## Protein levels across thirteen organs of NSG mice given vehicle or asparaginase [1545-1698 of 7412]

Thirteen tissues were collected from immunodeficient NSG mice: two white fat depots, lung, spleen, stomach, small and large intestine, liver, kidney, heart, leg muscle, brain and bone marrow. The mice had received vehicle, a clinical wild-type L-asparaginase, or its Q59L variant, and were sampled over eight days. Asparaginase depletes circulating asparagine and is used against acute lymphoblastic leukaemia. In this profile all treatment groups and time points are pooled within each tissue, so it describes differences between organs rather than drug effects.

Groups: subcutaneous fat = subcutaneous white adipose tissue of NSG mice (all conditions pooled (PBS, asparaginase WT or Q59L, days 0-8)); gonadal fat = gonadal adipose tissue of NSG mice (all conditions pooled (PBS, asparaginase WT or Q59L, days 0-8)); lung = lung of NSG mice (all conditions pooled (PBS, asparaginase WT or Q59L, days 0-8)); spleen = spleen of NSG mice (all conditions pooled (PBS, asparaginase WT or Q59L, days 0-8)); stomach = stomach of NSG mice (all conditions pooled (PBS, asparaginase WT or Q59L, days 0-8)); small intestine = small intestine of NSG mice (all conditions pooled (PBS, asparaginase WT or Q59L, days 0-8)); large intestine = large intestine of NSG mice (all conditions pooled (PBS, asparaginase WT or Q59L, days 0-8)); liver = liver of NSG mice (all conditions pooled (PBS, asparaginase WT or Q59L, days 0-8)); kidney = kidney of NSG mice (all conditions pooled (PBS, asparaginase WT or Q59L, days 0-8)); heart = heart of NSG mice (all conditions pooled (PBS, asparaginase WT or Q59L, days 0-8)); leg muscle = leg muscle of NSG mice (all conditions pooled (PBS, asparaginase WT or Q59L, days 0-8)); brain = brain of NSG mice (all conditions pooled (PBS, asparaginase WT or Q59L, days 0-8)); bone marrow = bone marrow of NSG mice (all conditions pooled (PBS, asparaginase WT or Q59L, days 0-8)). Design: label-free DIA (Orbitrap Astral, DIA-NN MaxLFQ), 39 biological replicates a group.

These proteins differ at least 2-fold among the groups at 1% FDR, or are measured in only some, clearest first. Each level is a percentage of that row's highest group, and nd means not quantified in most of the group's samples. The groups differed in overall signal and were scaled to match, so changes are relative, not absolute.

| symbol | name | subcutaneous fat | gonadal fat | lung | spleen | stomach | small intestine | large intestine | liver | kidney | heart | leg muscle | brain | bone marrow |
| --- | --- | --- | --- | --- | --- | --- | --- | --- | --- | --- | --- | --- | --- | --- |
| H2-K1 | H-2 class I histocompatibility antigen, K-B alpha chain | 100 | 59 | 72 | 44 | 13 | 38 | 20 | 25 | 9 | 10 | nd | nd | 40 |
| Tm9sf4 | Transmembrane 9 superfamily member 4 | 24 | 27 | 16 | 21 | 44 | 10 | 100 | 28 | 16 | 9 | nd | 19 | 25 |
| Scn7a | Sodium channel protein type 7 subunit alpha | 24 | 18 | 100 | 9 | 22 | 17 | 20 | nd | nd | 15 | nd | nd | nd |
| Dad1 | Dolichyl-diphosphooligosaccharide--protein glycosyltransferase subunit DAD1 | 46 | 45 | 56 | 38 | 100 | 19 | 58 | 56 | 19 | 9 | 17 | 19 | 38 |
| Ptprd | Receptor-type tyrosine-protein phosphatase delta | 15 | 12 | 20 | 9 | 18 | nd | 12 | 23 | 22 | nd | nd | 100 | 12 |
| Slc8a2 | Sodium/calcium exchanger 2 | nd | nd | 34 | nd | 10 | nd | 9 | nd | nd | nd | nd | 100 | nd |
| Stxbp2 | Syntaxin-binding protein 2 | 34 | 45 | 100 | 82 | 64 | 53 | 33 | 32 | 90 | 10 | nd | 9 | 92 |
| Copb1 | Coatomer subunit beta | 44 | 42 | 75 | 66 | 100 | 66 | 88 | 41 | 37 | 11 | 9 | 38 | 63 |
| Lrrc59 | Leucine-rich repeat-containing protein 59 | 51 | 60 | 39 | 30 | 58 | 74 | 66 | 100 | 21 | 9 | 11 | 26 | 52 |
| Svip | Small VCP/p97-interacting protein | 17 | 17 | 19 | 11 | 13 | nd | 13 | nd | 9 | 11 | 22 | 100 | 13 |
| Nckipsd | NCK-interacting protein with SH3 domain | 14 | 12 | 15 | 13 | 15 | nd | 9 | 15 | 11 | nd | 15 | 100 | 11 |
| Oxsm | 3-oxoacyl-[acyl-carrier-protein] synthase, mitochondrial | 29 | 27 | 15 | 9 | 11 | 14 | 23 | 39 | 42 | 100 | 31 | 13 | 9 |
| Prob1 | Proline rich basic protein 1 | nd | nd | nd | nd | nd | nd | nd | 19 | 9 | 100 | 84 | nd | nd |
| Adam22 | Disintegrin and metalloproteinase domain-containing protein 22 | nd | nd | nd | 5 | nd | nd | nd | nd | nd | nd | nd | 100 | nd |
| Enpep | Glutamyl aminopeptidase | 23 | 53 | 100 | 13 | 19 | 87 | 23 | 25 | 88 | 12 | 11 | 10 | 9 |
| Rab32 | Ras-related protein Rab-32 | 76 | 80 | 47 | 100 | 33 | 31 | 33 | 48 | 21 | 12 | nd | 9 | 70 |
| Sync | Syncoilin | nd | 9 | nd | nd | 15 | nd | 12 | nd | nd | 75 | 100 | nd | nd |
| Tbc1d10a | TBC1 domain family member 10A | 10 | 9 | 25 | 13 | 18 | 100 | 9 | 10 | 26 | nd | nd | 19 | 9 |
| Slc25a21 | Mitochondrial 2-oxodicarboxylate carrier | nd | nd | nd | 97 | 20 | nd | nd | 65 | 100 | nd | nd | 9 | 70 |
| Ctnnb1 | Catenin beta-1 | 23 | 22 | 86 | 16 | 63 | 38 | 96 | 43 | 42 | 81 | 19 | 100 | 9 |
| Camk1d | Calcium/calmodulin-dependent protein kinase type 1D | 15 | 13 | 9 | 20 | 17 | 54 | 45 | 11 | nd | nd | nd | 100 | nd |
| Chchd3 | MICOS complex subunit Mic19 | 20 | 18 | 13 | 11 | 26 | 9 | 18 | 18 | 42 | 100 | 37 | 21 | 11 |
| Tapbp | Tapasin | 45 | 47 | 48 | 76 | 17 | 100 | 21 | 27 | nd | 9 | nd | 15 | 67 |
| Chgb | Secretogranin-1 | nd | nd | nd | nd | 9 | 58 | 100 | nd | nd | nd | nd | 26 | nd |
| Rps27l | Small ribosomal subunit protein eS27-like | 21 | 20 | 16 | 37 | 34 | 100 | 41 | 68 | 44 | 25 | 24 | 9 | 48 |
| Htatip2 | Protein HTATIP2 | 44 | 58 | 14 | 20 | 38 | 26 | 16 | 100 | 30 | 35 | nd | 9 | 20 |
| Bbox1 | Gamma-butyrobetaine dioxygenase | nd | nd | nd | nd | nd | nd | nd | 100 | nd | nd | nd | 9 | nd |
| Pex39 | Peroxisomal biogenesis factor 39 | 29 | 36 | 9 | nd | 22 | nd | 33 | 100 | 67 | 44 | 76 | 11 | nd |
| Shpk | Sedoheptulokinase | 35 | 46 | 9 | 13 | 17 | 33 | 33 | 100 | 51 | nd | nd | 11 | 12 |
| Vcl | Vinculin | 54 | 57 | 82 | 46 | 100 | 25 | 73 | 14 | 28 | 94 | 29 | 9 | 28 |
| Nmnat3 | Nicotinamide/nicotinic acid mononucleotide adenylyltransferase 3 | 27 | 25 | 9 | 35 | 9 | 27 | 15 | 27 | 59 | 100 | 53 | 13 | 35 |
| D2hgdh | D-2-hydroxyglutarate dehydrogenase, mitochondrial | 40 | 38 | 11 | 9 | 28 | 18 | 16 | 39 | 46 | 100 | 38 | 22 | 9 |
| Myzap | Myocardial zonula adherens protein | 10 | 9 | 100 | nd | 16 | 15 | 24 | nd | 9 | 88 | nd | nd | 9 |
| Serpinf1 | Pigment epithelium-derived factor | 100 | 50 | 29 | 12 | 21 | 10 | 15 | 21 | 23 | 21 | 36 | 9 | 11 |
| Gpx1 | Glutathione peroxidase 1 | 39 | 62 | 36 | 33 | 22 | 21 | 20 | 100 | 83 | 32 | 17 | 9 | 37 |
| Mmab | Corrinoid adenosyltransferase MMAB | 25 | 31 | 23 | 9 | 19 | 11 | 19 | 42 | 21 | 100 | 44 | 39 | 10 |
| Atox1 | Copper transport protein ATOX1 | 80 | 68 | 33 | 11 | 25 | nd | 35 | 100 | 89 | 65 | 48 | 27 | 9 |
| Gsk3b | Glycogen synthase kinase-3 beta | 17 | 20 | 19 | 25 | 24 | 26 | 21 | 9 | 13 | 21 | 22 | 100 | 25 |
| Dstyk | Dual serine/threonine and tyrosine protein kinase | 10 | 10 | 11 | 13 | 14 | nd | 9 | 28 | 22 | 100 | 35 | 18 | nd |
| Prkacb | cAMP-dependent protein kinase catalytic subunit beta | 20 | 21 | 54 | 26 | 29 | 18 | 27 | 9 | 11 | 11 | 22 | 100 | 23 |
| Syn3 | Synapsin-3 | nd | nd | nd | nd | 9 | nd | 12 | nd | nd | nd | nd | 100 | nd |
| Ubqln2 | Ubiquilin-2 | 27 | 25 | 11 | 10 | 22 | 19 | 23 | 10 | 19 | 28 | 22 | 100 | 9 |
| Apool | MICOS complex subunit Mic27 | 30 | 30 | 21 | 12 | 36 | 24 | 34 | 21 | 40 | 100 | 30 | 18 | 9 |
| Cgnl1 | Cingulin-like protein 1 | 16 | 18 | 27 | 12 | 21 | nd | 21 | 35 | 100 | 17 | 14 | 9 | nd |
| Bckdhb | 2-oxoisovalerate dehydrogenase subunit beta, mitochondrial | 46 | 51 | 9 | 11 | 54 | 11 | 13 | 100 | 40 | 68 | 20 | 10 | 11 |
| H4c1 | Histone H4 | 39 | 31 | 100 | 11 | 67 | 41 | 80 | 37 | 53 | 48 | 24 | 36 | 9 |
| Kif2a | Kinesin-like protein KIF2A | 13 | 13 | 19 | 30 | 15 | 25 | 17 | 10 | 9 | 12 | 13 | 100 | 31 |
| Reep5 | Receptor expression-enhancing protein 5 | 71 | 88 | 32 | 100 | 23 | nd | 9 | nd | nd | 54 | nd | 20 | 90 |
| Ptprk | Receptor-type tyrosine-protein phosphatase kappa | 9 | 12 | 18 | 10 | 19 | 23 | 28 | 22 | 100 | 17 | nd | 15 | nd |
| Mgst3 | Glutathione S-transferase 3, mitochondrial | 51 | 66 | 26 | 15 | 35 | nd | 100 | nd | 10 | 71 | 64 | 45 | 9 |
| Trim2 | Tripartite motif-containing protein 2 | 11 | 9 | 12 | 28 | 23 | 26 | 32 | 14 | 14 | nd | nd | 100 | nd |
| Cbx1 | Chromobox protein homolog 1 | 64 | 57 | 60 | 9 | 43 | 100 | 91 | 77 | 97 | 55 | 86 | 34 | 13 |
| Cemip2 | Cell surface hyaluronidase | 11 | 10 | 100 | 12 | 11 | 13 | 11 | 26 | 12 | 19 | nd | 9 | 14 |
| Mlycd | Malonyl-CoA decarboxylase, mitochondrial | 27 | 30 | 17 | 12 | 33 | 18 | 16 | 53 | 37 | 100 | 22 | 19 | 9 |
| Slc26a2 | Sulfate transporter | nd | 12 | 9 | nd | 14 | nd | 100 | nd | nd | nd | nd | nd | nd |
| Mapk1 | Mitogen-activated protein kinase 1 | 25 | 30 | 31 | 39 | 30 | 32 | 27 | 12 | 18 | 9 | 21 | 100 | 43 |
| Rab35 | Ras-related protein Rab-35 | 63 | 73 | 90 | 56 | 58 | 9 | 50 | 24 | 30 | 37 | 26 | 100 | 55 |
| Fxn | Frataxin, mitochondrial | 18 | 15 | 9 | 18 | 19 | 13 | 19 | 32 | 46 | 100 | 38 | 22 | 16 |
| Papss1 | Bifunctional 3'-phosphoadenosine 5'-phosphosulfate synthase 1 | 26 | 23 | 31 | 26 | 44 | 98 | 100 | 20 | 59 | 9 | nd | 26 | 33 |
| Aifm2 | Ferroptosis suppressor protein 1 | 90 | 100 | 23 | 10 | 14 | 17 | 16 | 20 | 20 | 23 | 44 | 9 | 14 |
| Them4 | Acyl-coenzyme A thioesterase THEM4 | nd | nd | nd | nd | 10 | 9 | 11 | 20 | 48 | 50 | 15 | 100 | nd |
| Tha1 | L-threonine aldolase | 17 | 16 | 11 | 10 | 24 | 18 | 28 | 29 | 40 | 100 | 34 | 15 | 9 |
| Ociad1 | OCIA domain-containing protein 1 | 37 | 40 | 23 | 9 | 34 | 39 | 28 | 44 | 37 | 100 | 35 | 42 | 13 |
| Ece1 | Endothelin-converting enzyme 1 | 24 | 19 | 100 | 13 | 19 | 29 | 29 | 29 | 11 | 20 | nd | 9 | 11 |
| Mrpl38 | Large ribosomal subunit protein mL38 | 32 | 32 | 9 | 31 | 35 | 80 | 53 | 45 | 53 | 100 | 44 | 28 | 33 |
| Sptan1 | Spectrin alpha chain, non-erythrocytic 1 | 48 | 46 | 49 | 11 | 20 | 26 | 33 | 24 | 69 | 53 | 16 | 100 | 9 |
| Enpp3 | Ectonucleotide pyrophosphatase/phosphodiesterase family member 3 | 34 | 33 | nd | nd | nd | nd | 7 | nd | 100 | nd | nd | nd | nd |
| Spryd4 | SPRY domain-containing protein 4 | 21 | 19 | 9 | 28 | 30 | nd | 33 | 66 | 30 | 100 | 93 | 35 | 30 |
| Vasp | Vasodilator-stimulated phosphoprotein | 18 | 18 | 39 | 92 | 30 | 50 | 48 | 12 | 13 | 16 | 15 | 9 | 100 |
| Slc25a42 | Mitochondrial coenzyme A transporter SLC25A42 | 16 | 17 | 14 | 9 | 19 | nd | 12 | 27 | 58 | 100 | 28 | 31 | 10 |
| Itga2 | Integrin alpha-2 | 16 | 9 | 90 | 42 | 28 | 49 | 100 | nd | 15 | 21 | nd | nd | 34 |
| Pfkl | ATP-dependent 6-phosphofructokinase, liver type | 51 | 61 | 44 | 35 | 46 | 15 | 55 | 15 | 17 | 50 | 9 | 100 | 34 |
| Isca1 | Iron-sulfur cluster assembly 1 homolog, mitochondrial | 23 | 22 | 9 | 31 | 12 | 14 | 14 | 16 | 28 | 100 | 36 | 59 | 30 |
| Gucy1a1 | Guanylate cyclase soluble subunit alpha-1 | 13 | 12 | 100 | 43 | 20 | 15 | 21 | 9 | 10 | 12 | nd | 27 | 12 |
| Gnpnat1 | Glucosamine 6-phosphate N-acetyltransferase | 30 | 19 | 22 | 22 | 30 | 60 | 100 | 81 | 32 | 12 | 21 | 9 | 20 |
| Tshz1 | Teashirt homolog 1 | 81 | 44 | 74 | 22 | 26 | nd | 18 | 17 | nd | 20 | nd | 100 | 9 |
| Myorg | Myogenesis-regulating glycosidase | 15 | 14 | 9 | nd | 25 | nd | 21 | 23 | 33 | 100 | 49 | 34 | nd |
| Dhrs7b | Dehydrogenase/reductase SDR family member 7B | 100 | 93 | 14 | 12 | 18 | 15 | 10 | 11 | 17 | 9 | 16 | 16 | 10 |
| Ncf1 | Neutrophil cytosol factor 1 | 11 | 9 | 18 | 24 | nd | nd | nd | nd | nd | nd | nd | nd | 100 |
| Rpl21 | Large ribosomal subunit protein eL21 | 25 | 34 | 27 | 86 | 51 | 9 | 45 | 61 | 38 | 35 | 22 | 28 | 100 |
| Cgref1 | Cell growth regulator with EF hand domain protein 1 | 9 | 12 | nd | nd | 40 | 90 | 96 | nd | 100 | 12 | nd | 20 | nd |
| Rps5 | Small ribosomal subunit protein uS7 | nd | 9 | 27 | 98 | 31 | nd | 16 | 15 | nd | 26 | nd | 25 | 100 |
| Mtres1 | Mitochondrial transcription rescue factor 1 | 16 | 16 | 9 | nd | 19 | 19 | 19 | 23 | 48 | 100 | 39 | 22 | 10 |
| H1-1 | Histone H1.1 | 25 | 24 | 45 | 30 | 60 | 93 | 100 | 10 | 9 | 18 | nd | 10 | 16 |
| Cpa3 | Mast cell carboxypeptidase A | 100 | 18 | nd | 9 | 22 | nd | nd | nd | nd | nd | 16 | nd | nd |
| Tram1 | Translocating chain-associated membrane protein 1 | 17 | 19 | 49 | 49 | 100 | 49 | 45 | 45 | 16 | nd | nd | 9 | 63 |
| L3hypdh | Trans-L-3-hydroxyproline dehydratase | 91 | 100 | 22 | 23 | 16 | 13 | 19 | 34 | 58 | 39 | 40 | 9 | 14 |
| Ppp1r9b | Neurabin-2 | 19 | 18 | 15 | 21 | 11 | 13 | 15 | 9 | 18 | 10 | 13 | 100 | 16 |
| Rgs7 | Regulator of G-protein signaling 7 | 14 | 9 | 10 | nd | 11 | nd | 11 | nd | nd | 16 | nd | 100 | nd |
| Cyp2b9 | Cytochrome P450 2B9 | nd | nd | 100 | nd | 9 | nd | nd | 55 | nd | nd | nd | nd | nd |
| Cand2 | Cullin-associated NEDD8-dissociated protein 2 | 11 | 9 | 15 | 17 | 17 | nd | 10 | 38 | nd | 79 | 100 | 12 | 27 |
| Mprip | Myosin phosphatase Rho-interacting protein | 17 | 18 | 100 | 21 | 23 | 17 | 21 | 20 | 31 | 9 | 14 | 19 | 10 |
| Grpel1 | GrpE protein homolog 1, mitochondrial | 37 | 33 | 9 | 10 | 21 | 22 | 23 | 84 | 67 | 100 | 22 | 21 | 11 |
| Mocs1 | Molybdenum cofactor biosynthesis protein 1 | 74 | 70 | 32 | 29 | 52 | 64 | 31 | 100 | 53 | 32 | nd | 9 | 41 |
| Hsd17b4 | Peroxisomal multifunctional enzyme type 2 | 63 | 100 | 15 | 13 | 14 | 10 | 9 | 69 | 57 | 29 | 10 | 11 | 10 |
| Inpp5d | Phosphatidylinositol 3,4,5-trisphosphate 5-phosphatase 1 | 22 | 14 | 32 | 100 | 11 | 15 | 11 | 15 | 11 | nd | nd | 9 | 80 |
| Hsd3b3 | 3 beta-hydroxysteroid dehydrogenase/Delta 5-->4-isomerase type 3 | nd | nd | nd | nd | nd | 9 | 16 | 100 | 32 | nd | nd | nd | nd |
| Ciao1 | Probable cytosolic iron-sulfur protein assembly protein CIAO1 | 100 | 28 | nd | 25 | nd | nd | 9 | nd | nd | 18 | nd | 10 | 25 |
| Arrb1 | Beta-arrestin-1 | 32 | 32 | 100 | 67 | 22 | 40 | 36 | 16 | 21 | 9 | 19 | 59 | 36 |
| Hmbs | Porphobilinogen deaminase | 20 | 22 | 19 | 88 | 11 | 18 | 15 | 32 | 21 | 19 | 16 | 10 | 100 |
| Txndc5 | Thioredoxin domain-containing protein 5 | 30 | 27 | 16 | 12 | 26 | 49 | 100 | 44 | 21 | 13 | 21 | 10 | 10 |
| Timm10b | Mitochondrial import inner membrane translocase subunit Tim10 B | 16 | 25 | nd | nd | 14 | nd | 10 | 41 | 48 | 100 | 25 | 70 | nd |
| Cdk5 | Cyclin-dependent kinase 5 | 13 | 15 | 12 | 12 | 15 | 18 | 11 | 10 | 11 | 14 | 10 | 100 | 11 |
| Hsp90aa1 | Heat shock protein HSP 90-alpha | 33 | 40 | 40 | 66 | 42 | 39 | 43 | 66 | 64 | 20 | 10 | 100 | 79 |
| Syap1 | Synapse-associated protein 1 | 81 | 100 | 20 | 10 | 32 | 68 | 42 | 52 | 65 | 23 | 26 | 24 | 10 |
| Bpifa2 | BPI fold-containing family A member 2 | nd | nd | nd | nd | 100 | nd | nd | nd | 6 | nd | nd | nd | nd |
| Pdp1 | [Pyruvate dehydrogenase [acetyl-transferring]]-phosphatase 1, mitochondrial | 14 | 14 | 14 | 10 | 16 | 13 | 18 | nd | 12 | 38 | 100 | 28 | 10 |
| Mapk14 | Mitogen-activated protein kinase 14 | 45 | 41 | 45 | 73 | 43 | 25 | 36 | 23 | 31 | 48 | 87 | 10 | 100 |
| Aifm1 | Apoptosis-inducing factor 1, mitochondrial | 25 | 28 | 14 | 11 | 36 | 10 | 22 | 42 | 50 | 100 | 33 | 14 | 10 |
| Dtna | Dystrobrevin alpha | 16 | 18 | 49 | 20 | 79 | 34 | 40 | 26 | 42 | 82 | 100 | 61 | 10 |
| Rrad | GTP-binding protein RAD | 11 | nd | 15 | 16 | 15 | nd | 10 | nd | nd | 100 | nd | nd | nd |
| Dut | Deoxyuridine 5'-triphosphate nucleotidohydrolase | nd | nd | nd | 62 | 10 | nd | 15 | nd | 16 | 39 | nd | 10 | 100 |
| Mpi | Mannose-6-phosphate isomerase | 14 | 13 | 10 | 11 | 16 | 23 | 25 | 10 | 22 | 100 | 84 | 27 | 13 |
| Cd300lg | CMRF35-like molecule 9 | 100 | 75 | 10 | nd | 11 | nd | nd | 12 | 10 | 51 | 25 | nd | nd |
| Gkap1 | G kinase-anchoring protein 1 | nd | 12 | 14 | nd | 15 | nd | 10 | 10 | 31 | 100 | nd | nd | nd |
| Rigi | Antiviral innate immune response receptor RIG-I | 43 | 32 | 100 | 58 | 32 | 65 | 38 | 28 | 22 | 16 | nd | 10 | 42 |
| Fermt2 | Fermitin family homolog 2 | 34 | 37 | 100 | 34 | 66 | 13 | 53 | 13 | 21 | 21 | 11 | 16 | 10 |
| Ablim2 | Actin-binding LIM protein 2 | 16 | 19 | 10 | 10 | 10 | nd | 15 | 11 | nd | 44 | 98 | 100 | nd |
| Cox19 | Cytochrome c oxidase assembly protein COX19 | 26 | 22 | 10 | nd | 24 | nd | 26 | 35 | 55 | 100 | 30 | 25 | nd |
| Cmas | N-acylneuraminate cytidylyltransferase | 23 | 18 | 20 | 13 | 24 | 42 | 100 | 53 | 22 | 12 | 10 | 61 | 17 |
| Acad8 | Isobutyryl-CoA dehydrogenase, mitochondrial | 24 | 33 | 21 | 10 | 75 | 15 | 27 | 32 | 100 | 100 | 49 | 31 | 10 |
| Pacs1 | Phosphofurin acidic cluster sorting protein 1 | 17 | 18 | 40 | 32 | 13 | 14 | 13 | 10 | 13 | 19 | 11 | 100 | 32 |
| Nudt2 | Bis(5'-nucleosyl)-tetraphosphatase [asymmetrical] | 19 | 25 | 12 | 11 | 14 | 10 | 20 | 18 | 24 | 100 | 59 | 50 | 14 |
| Nkapd1 | NKAP domain containing 1 | 58 | 61 | 44 | 10 | 41 | 70 | 45 | 59 | 55 | 33 | nd | 100 | 11 |
| Ces2g | Carboxylic ester hydrolase | 24 | 16 | 14 | 69 | 75 | 46 | 36 | 63 | 35 | 10 | nd | nd | 100 |
| Wdr47 | WD repeat-containing protein 47 | 13 | 10 | 16 | 11 | 13 | nd | 10 | nd | nd | nd | nd | 100 | nd |
| Dpp7 | Dipeptidyl peptidase 2 | 50 | 43 | 29 | 55 | 28 | 20 | 43 | 100 | 76 | 10 | 40 | 22 | 46 |
| Tinagl1 | Tubulointerstitial nephritis antigen-like | 66 | 60 | 87 | 22 | 100 | 14 | 58 | 17 | 37 | 50 | 25 | 29 | 10 |
| Epn1 | Epsin-1 | 12 | 11 | 15 | 17 | 16 | 15 | 14 | 20 | 26 | 22 | 11 | 100 | 10 |
| Entpd2 | Ectonucleoside triphosphate diphosphohydrolase 2 | 100 | 83 | 12 | 15 | 23 | nd | 16 | nd | nd | 21 | 22 | 27 | 10 |
| Rpia | Ribose-5-phosphate isomerase | 65 | 64 | 35 | 53 | 22 | 32 | 35 | 20 | 25 | 71 | 77 | 10 | 100 |
| Hsd11b2 | 11-beta-hydroxysteroid dehydrogenase type 2 | nd | nd | nd | nd | nd | 10 | 100 | nd | 47 | nd | nd | nd | nd |
| Cfhr4 | Complement factor H-related 4 | 24 | 30 | 20 | 17 | nd | nd | nd | 27 | 100 | 45 | nd | nd | 10 |
| Plpp3 | Phospholipid phosphatase 3 | 41 | 29 | 44 | 16 | 27 | 33 | 11 | 12 | 17 | 10 | nd | 100 | 10 |
| Pam | Peptidyl-glycine alpha-amidating monooxygenase | 24 | 32 | 40 | 19 | 44 | 28 | 73 | nd | 10 | 76 | nd | 100 | nd |
| Sdhaf1 | Succinate dehydrogenase assembly factor 1, mitochondrial | 21 | 19 | 11 | 10 | 18 | nd | 17 | 20 | 45 | 100 | 33 | 15 | nd |
| Pold3 | DNA polymerase delta subunit 3 | 19 | 18 | 39 | 64 | 27 | 100 | 46 | 22 | nd | nd | nd | 10 | 37 |
| Plaat3 | Phospholipase A and acyltransferase 3 | 100 | 97 | 10 | 20 | 21 | nd | 35 | nd | nd | 34 | 51 | 24 | 18 |
| Psmf1 | Proteasome inhibitor PI31 subunit | 26 | 31 | 19 | 76 | 21 | 10 | 22 | 54 | 24 | 37 | 33 | 34 | 100 |
| S100a13 | Protein S100-A13 | 31 | 28 | 17 | 10 | 10 | 17 | 26 | 19 | 14 | 100 | 47 | 22 | 28 |
| Dsg2 | Desmoglein-2 | nd | nd | 10 | nd | 55 | 99 | 100 | 32 | 11 | 32 | nd | nd | nd |
| Anxa6 | Annexin A6 | 93 | 94 | 39 | 56 | 39 | 12 | 30 | 19 | 10 | 63 | 100 | 16 | 29 |
| Btk | Tyrosine-protein kinase BTK | 10 | 11 | 23 | 92 | nd | nd | nd | nd | nd | nd | nd | nd | 100 |
| Mical1 | [F-actin]-monooxygenase MICAL1 | 37 | 27 | 91 | 78 | 65 | 100 | 61 | 11 | 10 | 21 | nd | 27 | 86 |
| Csk | Tyrosine-protein kinase CSK | 30 | 27 | 45 | 100 | 37 | 29 | 31 | 30 | 22 | 10 | nd | 22 | 76 |
| Ubac1 | Ubiquitin-associated domain-containing protein 1 | 18 | 20 | 15 | 19 | 10 | nd | 10 | 26 | 27 | 47 | 100 | 21 | 23 |
| Hprt1 | Hypoxanthine-guanine phosphoribosyltransferase | 80 | 100 | 22 | 51 | 39 | 18 | 34 | 38 | 30 | 28 | 10 | 79 | 63 |
| Fam162a | Protein FAM162A | 17 | 17 | 10 | 13 | 51 | 26 | 64 | 15 | 22 | 100 | 23 | 42 | 11 |
| Idnk | Probable gluconokinase | nd | 26 | 10 | nd | 10 | nd | 11 | 100 | 41 | nd | nd | nd | nd |
| Them6 | Protein THEM6 | 10 | 13 | 33 | 34 | 18 | nd | 10 | nd | nd | nd | 25 | 100 | 29 |
| Parvb | Beta-parvin | 37 | 41 | 100 | 98 | 10 | nd | 11 | 22 | 17 | 42 | 27 | 12 | 94 |
| Pde5a | cGMP-specific 3',5'-cyclic phosphodiesterase | 10 | 10 | 100 | 50 | 71 | 33 | 60 | nd | 10 | nd | nd | 21 | 45 |
| Plcd4 | 1-phosphatidylinositol 4,5-bisphosphate phosphodiesterase delta-4 | nd | nd | nd | nd | nd | nd | nd | nd | nd | nd | 100 | 10 | nd |
| Lpin1 | Phosphatidate phosphatase LPIN1 | 77 | 100 | 10 | 12 | nd | nd | nd | 16 | 11 | 16 | 38 | 13 | 13 |